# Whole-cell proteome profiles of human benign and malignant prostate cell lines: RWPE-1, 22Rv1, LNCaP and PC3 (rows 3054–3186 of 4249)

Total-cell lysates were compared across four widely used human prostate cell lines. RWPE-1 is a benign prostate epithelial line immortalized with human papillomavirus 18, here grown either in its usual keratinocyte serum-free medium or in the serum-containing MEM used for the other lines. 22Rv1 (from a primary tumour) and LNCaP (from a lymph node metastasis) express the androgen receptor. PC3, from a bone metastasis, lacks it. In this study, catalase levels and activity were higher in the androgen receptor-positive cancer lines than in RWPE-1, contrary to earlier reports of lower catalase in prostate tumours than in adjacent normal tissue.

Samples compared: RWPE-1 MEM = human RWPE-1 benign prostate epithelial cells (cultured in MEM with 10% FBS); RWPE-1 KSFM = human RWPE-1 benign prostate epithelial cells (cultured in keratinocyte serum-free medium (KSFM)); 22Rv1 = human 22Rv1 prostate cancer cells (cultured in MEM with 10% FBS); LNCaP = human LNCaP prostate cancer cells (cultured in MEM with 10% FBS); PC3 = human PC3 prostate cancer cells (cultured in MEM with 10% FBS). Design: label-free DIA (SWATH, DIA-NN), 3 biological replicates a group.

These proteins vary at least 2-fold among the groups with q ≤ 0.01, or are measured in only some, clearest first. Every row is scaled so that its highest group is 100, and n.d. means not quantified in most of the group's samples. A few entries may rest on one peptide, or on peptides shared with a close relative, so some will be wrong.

- Neurobeachin-like protein 2 (NBEAL2) [Q6ZNJ1]  RWPE-1 MEM = 32, RWPE-1 KSFM = 51, 22Rv1 = 100, LNCaP = 43, PC3 = 55
- Receptor expression-enhancing protein 4 (REEP4) [Q9H6H4]  RWPE-1 MEM = 70, RWPE-1 KSFM = 84, 22Rv1 = 100, LNCaP = 49, PC3 = 49
- Cilia- and flagella-associated protein 20 (CFAP20) [Q9Y6A4]  RWPE-1 MEM = 61, RWPE-1 KSFM = 71, 22Rv1 = 100, LNCaP = 83, PC3 = 47
- [Pyruvate dehydrogenase [acetyl-transferring]]-phosphatase 2, mitochondrial (PDP2) [Q9P2J9]  RWPE-1 MEM = 42, RWPE-1 KSFM = 25, 22Rv1 = 63, LNCaP = 100, PC3 = n.d.
- Endoribonuclease YbeY (YBEY) [P58557]  RWPE-1 MEM = 93, RWPE-1 KSFM = 100, 22Rv1 = 35, LNCaP = 69, PC3 = 88
- Vacuolar protein sorting-associated protein 11 homolog (VPS11) [Q9H270]  RWPE-1 MEM = 55, RWPE-1 KSFM = 57, 22Rv1 = 58, LNCaP = 47, PC3 = 100
- Protein FAM184A (FAM184A) [Q8NB25]  RWPE-1 MEM = 47, RWPE-1 KSFM = 39, 22Rv1 = 77, LNCaP = 100, PC3 = 51
- Very long chain fatty acid elongase 1 (ELOVL1) [Q9BW60]  RWPE-1 MEM = 67, RWPE-1 KSFM = 51, 22Rv1 = 63, LNCaP = 34, PC3 = 100
- Integrator complex assembly factor WDR73 (WDR73) [Q6P4I2]  RWPE-1 MEM = 65, RWPE-1 KSFM = 49, 22Rv1 = 63, LNCaP = 100, PC3 = 38
- Seizure 6-like protein 2 (SEZ6L2) [Q6UXD5]  RWPE-1 MEM = 34, RWPE-1 KSFM = 31, 22Rv1 = 100, LNCaP = 77, PC3 = 94
- Glutamyl-tRNA(Gln) amidotransferase subunit A, mitochondrial (QRSL1) [Q9H0R6]  RWPE-1 MEM = 96, RWPE-1 KSFM = 100, 22Rv1 = 72, LNCaP = 68, PC3 = 48
- Coiled-coil domain-containing protein 126 (CCDC126) [Q96EE4]  RWPE-1 MEM = n.d., RWPE-1 KSFM = n.d., 22Rv1 = 25, LNCaP = 100, PC3 = n.d.
- Large ribosomal subunit protein P2 (RPLP2) [P05387]  RWPE-1 MEM = 88, RWPE-1 KSFM = 100, 22Rv1 = 52, LNCaP = 39, PC3 = 47
- Protein CLN8 (CLN8) [Q9UBY8]  RWPE-1 MEM = n.d., RWPE-1 KSFM = n.d., 22Rv1 = n.d., LNCaP = 100, PC3 = 25
- A-kinase anchor protein 17A (AKAP17A) [Q02040]  RWPE-1 MEM = 45, RWPE-1 KSFM = 48, 22Rv1 = 100, LNCaP = 71, PC3 = 43
- Nck-associated protein 1 (NCKAP1) [Q9Y2A7]  RWPE-1 MEM = 100, RWPE-1 KSFM = 92, 22Rv1 = 87, LNCaP = 47, PC3 = 72
- Diacylglycerol kinase epsilon (DGKE) [P52429]  RWPE-1 MEM = 26, RWPE-1 KSFM = 33, 22Rv1 = 47, LNCaP = 100, PC3 = 76
- Nuclear distribution protein nudE homolog 1 (NDE1) [Q9NXR1]  RWPE-1 MEM = 100, RWPE-1 KSFM = 91, 22Rv1 = 42, LNCaP = 24, PC3 = 90
- UDP-N-acetylglucosamine--peptide N-acetylglucosaminyltransferase 110 kDa subunit (OGT) [O15294]  RWPE-1 MEM = 77, RWPE-1 KSFM = 92, 22Rv1 = 49, LNCaP = 65, PC3 = 100
- Probable aminopeptidase NPEPL1 (NPEPL1) [Q8NDH3]  RWPE-1 MEM = 71, RWPE-1 KSFM = 76, 22Rv1 = 67, LNCaP = 45, PC3 = 100
- Intron Large complex component GCFC2 (GCFC2) [P16383]  RWPE-1 MEM = 42, RWPE-1 KSFM = 57, 22Rv1 = 100, LNCaP = 68, PC3 = 73
- Protein O-mannosyl-transferase TMTC3 (TMTC3) [Q6ZXV5]  RWPE-1 MEM = 100, RWPE-1 KSFM = 92, 22Rv1 = 49, LNCaP = 58, PC3 = 96
- Protein MTSS 2 (MTSS2) [Q765P7]  RWPE-1 MEM = 81, RWPE-1 KSFM = 100, 22Rv1 = 45, LNCaP = n.d., PC3 = 38
- ADP-ribosylhydrolase ARH1 (ADPRH) [P54922]  RWPE-1 MEM = 30, RWPE-1 KSFM = 39, 22Rv1 = n.d., LNCaP = n.d., PC3 = 100
- tRNA N(3)-cytidine methyltransferase METTL2A (METTL2A) [Q96IZ6]  RWPE-1 MEM = 47, RWPE-1 KSFM = 36, 22Rv1 = 43, LNCaP = 60, PC3 = 100
- Hsp90 co-chaperone Cdc37 (CDC37) [Q16543]  RWPE-1 MEM = 56, RWPE-1 KSFM = 49, 22Rv1 = 53, LNCaP = 67, PC3 = 100
- Chromosome-associated kinesin KIF4A (KIF4A) [O95239]  RWPE-1 MEM = 49, RWPE-1 KSFM = 72, 22Rv1 = 100, LNCaP = 42, PC3 = 83
- Large ribosomal subunit protein uL14m (MRPL14) [Q6P1L8]  RWPE-1 MEM = 49, RWPE-1 KSFM = 67, 22Rv1 = 88, LNCaP = 100, PC3 = 50
- INO80 complex subunit E (INO80E) [Q8NBZ0]  RWPE-1 MEM = 100, RWPE-1 KSFM = 90, 22Rv1 = 30, LNCaP = n.d., PC3 = 83
- Cytochrome c oxidase copper chaperone (COX17) [Q14061]  RWPE-1 MEM = 34, RWPE-1 KSFM = 37, 22Rv1 = 59, LNCaP = 100, PC3 = 54
- Myelin protein zero-like protein 2 (MPZL2) [O60487]  RWPE-1 MEM = 100, RWPE-1 KSFM = 44, 22Rv1 = 30, LNCaP = 39, PC3 = 44
- Splicing factor Cactin (CACTIN) [Q8WUQ7]  RWPE-1 MEM = 100, RWPE-1 KSFM = 86, 22Rv1 = 72, LNCaP = 90, PC3 = 39
- Cysteine and glycine-rich protein 1 (CSRP1) [P21291]  RWPE-1 MEM = 100, RWPE-1 KSFM = 94, 22Rv1 = 45, LNCaP = 75, PC3 = 65
- tRNA (adenine(58)-N(1))-methyltransferase catalytic subunit TRMT61A (TRMT61A) [Q96FX7]  RWPE-1 MEM = 86, RWPE-1 KSFM = 100, 22Rv1 = 65, LNCaP = 44, PC3 = 61
- NAD-dependent protein deacetylase sirtuin-3, mitochondrial (SIRT3) [Q9NTG7]  RWPE-1 MEM = 38, RWPE-1 KSFM = 53, 22Rv1 = 62, LNCaP = 100, PC3 = 80
- HEAT repeat-containing protein 6 (HEATR6) [Q6AI08]  RWPE-1 MEM = 32, RWPE-1 KSFM = 31, 22Rv1 = 41, LNCaP = 59, PC3 = 100
- Serine protease FAM111B (FAM111B) [Q6SJ93]  RWPE-1 MEM = 59, RWPE-1 KSFM = 44, 22Rv1 = 100, LNCaP = 34, PC3 = 32
- Transmembrane protein 168 (TMEM168) [Q9H0V1]  RWPE-1 MEM = 59, RWPE-1 KSFM = 74, 22Rv1 = 59, LNCaP = 100, PC3 = 44
- Choline kinase alpha (CHKA) [P35790]  RWPE-1 MEM = 52, RWPE-1 KSFM = 34, 22Rv1 = 84, LNCaP = 55, PC3 = 100
- Protein IWS1 homolog (IWS1) [Q96ST2]  RWPE-1 MEM = 100, RWPE-1 KSFM = 97, 22Rv1 = 48, LNCaP = 85, PC3 = 66
- Uracil phosphoribosyltransferase homolog (UPRT) [Q96BW1]  RWPE-1 MEM = 36, RWPE-1 KSFM = 26, 22Rv1 = 52, LNCaP = 73, PC3 = 100
- Exocyst complex component 8 (EXOC8) [Q8IYI6]  RWPE-1 MEM = 75, RWPE-1 KSFM = 66, 22Rv1 = 70, LNCaP = 45, PC3 = 100
- Dihydrolipoyl dehydrogenase, mitochondrial (DLD) [P09622]  RWPE-1 MEM = 48, RWPE-1 KSFM = 55, 22Rv1 = 63, LNCaP = 100, PC3 = 56
- Complement C4-A (C4A/C4B) [P0C0L4]  RWPE-1 MEM = 61, RWPE-1 KSFM = 32, 22Rv1 = 47, LNCaP = 63, PC3 = 100
- Isoleucine--tRNA ligase, cytoplasmic (IARS1) [P41252]  RWPE-1 MEM = 68, RWPE-1 KSFM = 100, 22Rv1 = 64, LNCaP = 64, PC3 = 40
- Sin3 histone deacetylase corepressor complex component SDS3 (SUDS3) [Q9H7L9]  RWPE-1 MEM = 47, RWPE-1 KSFM = 53, 22Rv1 = 100, LNCaP = 55, PC3 = 42
- EH domain-binding protein 1 (EHBP1) [Q8NDI1]  RWPE-1 MEM = 84, RWPE-1 KSFM = 85, 22Rv1 = 100, LNCaP = 38, PC3 = 80
- Protein GPR107 (GPR107) [Q5VW38]  RWPE-1 MEM = 100, RWPE-1 KSFM = 93, 22Rv1 = 44, LNCaP = 72, PC3 = 57
- NCK-interacting protein with SH3 domain (NCKIPSD) [Q9NZQ3]  RWPE-1 MEM = 46, RWPE-1 KSFM = 48, 22Rv1 = 95, LNCaP = 63, PC3 = 100
- Protein sel-1 homolog 1 (SEL1L) [Q9UBV2]  RWPE-1 MEM = 74, RWPE-1 KSFM = 47, 22Rv1 = 100, LNCaP = 87, PC3 = 96
- tRNA-splicing endonuclease subunit Sen2 (TSEN2) [Q8NCE0]  RWPE-1 MEM = 42, RWPE-1 KSFM = 49, 22Rv1 = 100, LNCaP = 86, PC3 = 62
- Mitogen-activated protein kinase kinase kinase 6 (MAP3K6) [O95382]  RWPE-1 MEM = 62, RWPE-1 KSFM = 43, 22Rv1 = 29, LNCaP = 30, PC3 = 100
- FHF complex subunit HOOK interacting protein 2A (FHIP2A) [Q5W0V3]  RWPE-1 MEM = 100, RWPE-1 KSFM = 99, 22Rv1 = 48, LNCaP = 96, PC3 = 48
- Solute carrier family 12 member 6 (SLC12A6) [Q9UHW9]  RWPE-1 MEM = 100, RWPE-1 KSFM = 51, 22Rv1 = 39, LNCaP = 30, PC3 = 43
- ATP-dependent RNA helicase DDX55 (DDX55) [Q8NHQ9]  RWPE-1 MEM = 81, RWPE-1 KSFM = 100, 22Rv1 = 81, LNCaP = 78, PC3 = 43
- Mid1-interacting protein 1 (MID1IP1) [Q9NPA3]  RWPE-1 MEM = 32, RWPE-1 KSFM = n.d., 22Rv1 = 60, LNCaP = 100, PC3 = 32
- Cation-dependent mannose-6-phosphate receptor (M6PR) [P20645]  RWPE-1 MEM = 100, RWPE-1 KSFM = 64, 22Rv1 = 71, LNCaP = 99, PC3 = 45
- Decreased expression in renal and prostate cancer protein (DERPC) [P0CG12]  RWPE-1 MEM = 100, RWPE-1 KSFM = 73, 22Rv1 = 74, LNCaP = 51, PC3 = 27
- Large ribosomal subunit protein mL46 (MRPL46) [Q9H2W6]  RWPE-1 MEM = 78, RWPE-1 KSFM = 91, 22Rv1 = 76, LNCaP = 100, PC3 = 49
- Helicase SRCAP (SRCAP) [Q6ZRS2]  RWPE-1 MEM = 86, RWPE-1 KSFM = 100, 22Rv1 = 64, LNCaP = 46, PC3 = 56
- 5-hydroxymethyl-dUMP N-hydrolase (DNPH1) [O43598]  RWPE-1 MEM = 52, RWPE-1 KSFM = 64, 22Rv1 = 100, LNCaP = 46, PC3 = 47
- 5-taurinomethyluridine-[tRNA] synthase subunit GTPB3, mitochondrial (GTPBP3) [Q969Y2]  RWPE-1 MEM = 43, RWPE-1 KSFM = 53, 22Rv1 = 100, LNCaP = 57, PC3 = 63
- Pre-mRNA-splicing factor CWC25 homolog (CWC25) [Q9NXE8]  RWPE-1 MEM = 97, RWPE-1 KSFM = 100, 22Rv1 = 73, LNCaP = n.d., PC3 = 33
- Queuine tRNA-ribosyltransferase accessory subunit 2 (QTRT2) [Q9H974]  RWPE-1 MEM = 63, RWPE-1 KSFM = 78, 22Rv1 = 77, LNCaP = 49, PC3 = 100
- Ras-related protein Rab-12 (RAB12) [Q6IQ22]  RWPE-1 MEM = 42, RWPE-1 KSFM = 44, 22Rv1 = 50, LNCaP = 64, PC3 = 100
- Small integral membrane protein 12 (SMIM12) [Q96EX1]  RWPE-1 MEM = 94, RWPE-1 KSFM = 37, 22Rv1 = 65, LNCaP = 100, PC3 = 49
- Glutathione hydrolase 7 (GGT7) [Q9UJ14]  RWPE-1 MEM = n.d., RWPE-1 KSFM = n.d., 22Rv1 = 100, LNCaP = 62, PC3 = 18
- Plexin-A1 (PLXNA1) [Q9UIW2]  RWPE-1 MEM = 91, RWPE-1 KSFM = 100, 22Rv1 = 62, LNCaP = 43, PC3 = 83
- Solute carrier family 12 member 9 (SLC12A9) [Q9BXP2]  RWPE-1 MEM = 46, RWPE-1 KSFM = 37, 22Rv1 = 50, LNCaP = 50, PC3 = 100
- Protein FAM171A2 (FAM171A2) [A8MVW0]  RWPE-1 MEM = 78, RWPE-1 KSFM = 100, 22Rv1 = n.d., LNCaP = n.d., PC3 = 27
- Ribonuclease P protein subunit p29 (POP4) [O95707]  RWPE-1 MEM = 78, RWPE-1 KSFM = 66, 22Rv1 = 61, LNCaP = 100, PC3 = 46
- Ceramide synthase 1 (CERS1) [P27544]  RWPE-1 MEM = n.d., RWPE-1 KSFM = n.d., 22Rv1 = 100, LNCaP = 28, PC3 = n.d.
- Mitochondrial nicotinamide adenine dinucleotide transporter SLC25A52 (SLC25A52) [Q3SY17]  RWPE-1 MEM = 40, RWPE-1 KSFM = 53, 22Rv1 = 50, LNCaP = 100, PC3 = 46
- Suppressor APC domain-containing protein 2 (SAPCD2) [Q86UD0]  RWPE-1 MEM = n.d., RWPE-1 KSFM = n.d., 22Rv1 = 21, LNCaP = 100, PC3 = 49
- Ferroptosis suppressor protein 1 (AIFM2) [Q9BRQ8]  RWPE-1 MEM = 100, RWPE-1 KSFM = 84, 22Rv1 = n.d., LNCaP = n.d., PC3 = 44
- Golgin subfamily A member 5 (GOLGA5) [Q8TBA6]  RWPE-1 MEM = 50, RWPE-1 KSFM = 49, 22Rv1 = 79, LNCaP = 100, PC3 = 64
- WD repeat-containing protein 41 (WDR41) [Q9HAD4]  RWPE-1 MEM = 78, RWPE-1 KSFM = 100, 22Rv1 = 46, LNCaP = 61, PC3 = 39
- Dymeclin (DYM) [Q7RTS9]  RWPE-1 MEM = 41, RWPE-1 KSFM = 43, 22Rv1 = 100, LNCaP = 50, PC3 = 50
- Zinc finger FYVE domain-containing protein 26 (ZFYVE26) [Q68DK2]  RWPE-1 MEM = 42, RWPE-1 KSFM = 36, 22Rv1 = 33, LNCaP = 20, PC3 = 100
- Lysosomal dipeptide transporter MFSD1 (MFSD1) [Q9H3U5]  RWPE-1 MEM = 44, RWPE-1 KSFM = 33, 22Rv1 = 85, LNCaP = 76, PC3 = 100
- Rho guanine nucleotide exchange factor 2 (ARHGEF2) [Q92974]  RWPE-1 MEM = 82, RWPE-1 KSFM = 72, 22Rv1 = 76, LNCaP = 46, PC3 = 100
- NADH-ubiquinone oxidoreductase chain 4 (MT-ND4) [P03905]  RWPE-1 MEM = 38, RWPE-1 KSFM = 64, 22Rv1 = 57, LNCaP = 100, PC3 = 42
- Trafficking protein particle complex subunit 9 (TRAPPC9) [Q96Q05]  RWPE-1 MEM = 45, RWPE-1 KSFM = 48, 22Rv1 = 62, LNCaP = 39, PC3 = 100
- UBX domain-containing protein 7 (UBXN7) [O94888]  RWPE-1 MEM = 71, RWPE-1 KSFM = 87, 22Rv1 = 100, LNCaP = 59, PC3 = 49
- Mitochondrial import inner membrane translocase subunit Tim22 (TIMM22) [Q9Y584]  RWPE-1 MEM = 83, RWPE-1 KSFM = 87, 22Rv1 = 43, LNCaP = 100, PC3 = 78
- Neuroguidin (NGDN) [Q8NEJ9]  RWPE-1 MEM = 94, RWPE-1 KSFM = 100, 22Rv1 = 49, LNCaP = 53, PC3 = 53
- [Pyruvate dehydrogenase (acetyl-transferring)] kinase isozyme 2, mitochondrial (PDK2) [Q15119]  RWPE-1 MEM = 45, RWPE-1 KSFM = 48, 22Rv1 = 68, LNCaP = 100, PC3 = 89
- Nipped-B-like protein (NIPBL) [Q6KC79]  RWPE-1 MEM = 99, RWPE-1 KSFM = 100, 22Rv1 = 55, LNCaP = 46, PC3 = 59
- 1-phosphatidylinositol 4,5-bisphosphate phosphodiesterase beta-4 (PLCB4) [Q15147]  RWPE-1 MEM = 30, RWPE-1 KSFM = 28, 22Rv1 = 42, LNCaP = 83, PC3 = 100
- UDP-glucuronic acid decarboxylase 1 (UXS1) [Q8NBZ7]  RWPE-1 MEM = 39, RWPE-1 KSFM = 31, 22Rv1 = 45, LNCaP = 46, PC3 = 100
- Serine/threonine-protein phosphatase 2A 56 kDa regulatory subunit alpha isoform (PPP2R5A) [Q15172]  RWPE-1 MEM = 77, RWPE-1 KSFM = 70, 22Rv1 = 77, LNCaP = 45, PC3 = 100
- Transcriptional regulator QRICH1 (QRICH1) [Q2TAL8]  RWPE-1 MEM = 49, RWPE-1 KSFM = 53, 22Rv1 = 100, LNCaP = 79, PC3 = 67
- Phosphatidylinositol 5-phosphate 4-kinase type-2 alpha (PIP4K2A) [P48426]  RWPE-1 MEM = 50, RWPE-1 KSFM = 44, 22Rv1 = 39, LNCaP = 47, PC3 = 100
- Zinc finger C3HC-type protein 1 (ZC3HC1) [Q86WB0]  RWPE-1 MEM = 50, RWPE-1 KSFM = 59, 22Rv1 = 87, LNCaP = 100, PC3 = 76
- Protein FAM3A (FAM3A) [P98173]  RWPE-1 MEM = 49, RWPE-1 KSFM = 36, 22Rv1 = 36, LNCaP = 100, PC3 = 56
- Protein YIF1A (YIF1A) [O95070]  RWPE-1 MEM = 73, RWPE-1 KSFM = 73, 22Rv1 = 43, LNCaP = 52, PC3 = 100
- Trafficking protein particle complex subunit 8 (TRAPPC8) [Q9Y2L5]  RWPE-1 MEM = 46, RWPE-1 KSFM = 41, 22Rv1 = 100, LNCaP = 67, PC3 = 48
- Nonsense-mediated mRNA decay factor SMG9 (SMG9) [Q9H0W8]  RWPE-1 MEM = 62, RWPE-1 KSFM = 64, 22Rv1 = 60, LNCaP = 45, PC3 = 100
- ADP-ribosylation factor-like protein 8B (ARL8B) [Q9NVJ2]  RWPE-1 MEM = 63, RWPE-1 KSFM = 48, 22Rv1 = 62, LNCaP = 74, PC3 = 100
- Cyclin-dependent kinase 11A (CDK11A) [Q9UQ88]  RWPE-1 MEM = 88, RWPE-1 KSFM = 100, 22Rv1 = 31, LNCaP = 32, PC3 = 28
- Kinase D-interacting substrate of 220 kDa (KIDINS220) [Q9ULH0]  RWPE-1 MEM = 43, RWPE-1 KSFM = 51, 22Rv1 = 100, LNCaP = 79, PC3 = 42
- N-acetylgalactosamine kinase (GALK2) [Q01415]  RWPE-1 MEM = 60, RWPE-1 KSFM = 85, 22Rv1 = 94, LNCaP = 100, PC3 = 44
- Actin, alpha skeletal muscle (ACTA1) [P68133]  RWPE-1 MEM = 60, RWPE-1 KSFM = 61, 22Rv1 = 68, LNCaP = 46, PC3 = 100
- AP-1 complex subunit sigma-3 (AP1S3) [Q96PC3]  RWPE-1 MEM = 79, RWPE-1 KSFM = 63, 22Rv1 = 40, LNCaP = 100, PC3 = 62
- Rho guanine nucleotide exchange factor 11 (ARHGEF11) [O15085]  RWPE-1 MEM = 43, RWPE-1 KSFM = 43, 22Rv1 = 100, LNCaP = 49, PC3 = 98
- Basigin (BSG) [P35613]  RWPE-1 MEM = 64, RWPE-1 KSFM = 86, 22Rv1 = 47, LNCaP = 63, PC3 = 100
- Sideroflexin-5 (SFXN5) [Q8TD22]  RWPE-1 MEM = 46, RWPE-1 KSFM = 47, 22Rv1 = 100, LNCaP = 100, PC3 = 55
- Y+L amino acid transporter 2 (SLC7A6) [Q92536]  RWPE-1 MEM = 94, RWPE-1 KSFM = 100, 22Rv1 = 46, LNCaP = 51, PC3 = 45
- GPI ethanolamine phosphate transferase 2, catalytic subunit (PIGG) [Q5H8A4]  RWPE-1 MEM = 47, RWPE-1 KSFM = 42, 22Rv1 = 39, LNCaP = 64, PC3 = 100
- Enoyl-[acyl-carrier-protein] reductase, mitochondrial (MECR) [Q9BV79]  RWPE-1 MEM = 47, RWPE-1 KSFM = 53, 22Rv1 = 51, LNCaP = 100, PC3 = 47
- Adhesion G-protein coupled receptor F1 (ADGRF1) [Q5T601]  RWPE-1 MEM = 26, RWPE-1 KSFM = 59, 22Rv1 = 100, LNCaP = 51, PC3 = 77
- SOSS complex subunit B2 (NABP1) [Q96AH0]  RWPE-1 MEM = 100, RWPE-1 KSFM = 34, 22Rv1 = n.d., LNCaP = 30, PC3 = 51
- Ribonuclease H2 subunit A (RNASEH2A) [O75792]  RWPE-1 MEM = 62, RWPE-1 KSFM = 72, 22Rv1 = 54, LNCaP = 100, PC3 = 44
- Centrin-2 (CETN2) [P41208]  RWPE-1 MEM = 54, RWPE-1 KSFM = 54, 22Rv1 = 68, LNCaP = 38, PC3 = 100
- Cytoplasmic 60S subunit biogenesis factor ZNF622 (ZNF622) [Q969S3]  RWPE-1 MEM = 100, RWPE-1 KSFM = 83, 22Rv1 = 49, LNCaP = 80, PC3 = 66
- Cell division cycle protein 27 homolog (CDC27) [P30260]  RWPE-1 MEM = 71, RWPE-1 KSFM = 78, 22Rv1 = 48, LNCaP = 67, PC3 = 100
- SH3 and PX domain-containing protein 2A (SH3PXD2A) [Q5TCZ1]  RWPE-1 MEM = 98, RWPE-1 KSFM = 100, 22Rv1 = n.d., LNCaP = n.d., PC3 = 34
- DGAT1/2-independent enzyme synthesizing storage lipids (TMEM68) [Q96MH6]  RWPE-1 MEM = 81, RWPE-1 KSFM = 100, 22Rv1 = 88, LNCaP = 53, PC3 = 32
- Reactive oxygen species modulator 1 (ROMO1) [P60602]  RWPE-1 MEM = 80, RWPE-1 KSFM = 65, 22Rv1 = 73, LNCaP = 100, PC3 = 46
- Dynein light chain 1, cytoplasmic (DYNLL1) [P63167]  RWPE-1 MEM = 100, RWPE-1 KSFM = 80, 22Rv1 = 86, LNCaP = 28, PC3 = 89
- Phosphatidylinositol 4-phosphate 3-kinase C2 domain-containing subunit alpha (PIK3C2A) [O00443]  RWPE-1 MEM = 51, RWPE-1 KSFM = 63, 22Rv1 = 43, LNCaP = 62, PC3 = 100
- NADH dehydrogenase [ubiquinone] 1 alpha subcomplex assembly factor 3 (NDUFAF3) [Q9BU61]  RWPE-1 MEM = 52, RWPE-1 KSFM = 67, 22Rv1 = 100, LNCaP = 77, PC3 = 44
- Zinc finger CCCH domain-containing protein 4 (ZC3H4) [Q9UPT8]  RWPE-1 MEM = 99, RWPE-1 KSFM = 100, 22Rv1 = 43, LNCaP = 59, PC3 = 47
- Deoxyhypusine hydroxylase (DOHH) [Q9BU89]  RWPE-1 MEM = 61, RWPE-1 KSFM = 66, 22Rv1 = 50, LNCaP = 100, PC3 = 48
- GRIP and coiled-coil domain-containing protein 2 (GCC2) [Q8IWJ2]  RWPE-1 MEM = 63, RWPE-1 KSFM = 49, 22Rv1 = 42, LNCaP = 100, PC3 = 82
- Bcl-2-like protein 11 (BCL2L11) [O43521]  RWPE-1 MEM = 40, RWPE-1 KSFM = 43, 22Rv1 = 58, LNCaP = 34, PC3 = 100
- Protein kish-B (TMEM167B) [Q9NRX6]  RWPE-1 MEM = 59, RWPE-1 KSFM = 41, 22Rv1 = 42, LNCaP = 100, PC3 = 61
- Peroxisome assembly protein 26 (PEX26) [Q7Z412]  RWPE-1 MEM = 28, RWPE-1 KSFM = 57, 22Rv1 = 100, LNCaP = 43, PC3 = 56
- Acyl-CoA-binding domain-containing protein 6 (ACBD6) [Q9BR61]  RWPE-1 MEM = 99, RWPE-1 KSFM = 100, 22Rv1 = 71, LNCaP = 41, PC3 = 74
- Small ribosomal subunit protein uS14 (RPS29) [P62273]  RWPE-1 MEM = 83, RWPE-1 KSFM = 44, 22Rv1 = 100, LNCaP = 75, PC3 = 69
- Leucine-rich repeat and calponin homology domain-containing protein 1 (LRCH1) [Q9Y2L9]  RWPE-1 MEM = 54, RWPE-1 KSFM = 72, 22Rv1 = 35, LNCaP = 67, PC3 = 100
- RNA binding protein fox-1 homolog 2 (RBFOX2) [O43251]  RWPE-1 MEM = 47, RWPE-1 KSFM = 54, 22Rv1 = 64, LNCaP = 71, PC3 = 100
- EH domain-binding protein 1-like protein 1 (EHBP1L1) [Q8N3D4]  RWPE-1 MEM = 41, RWPE-1 KSFM = 35, 22Rv1 = 40, LNCaP = n.d., PC3 = 100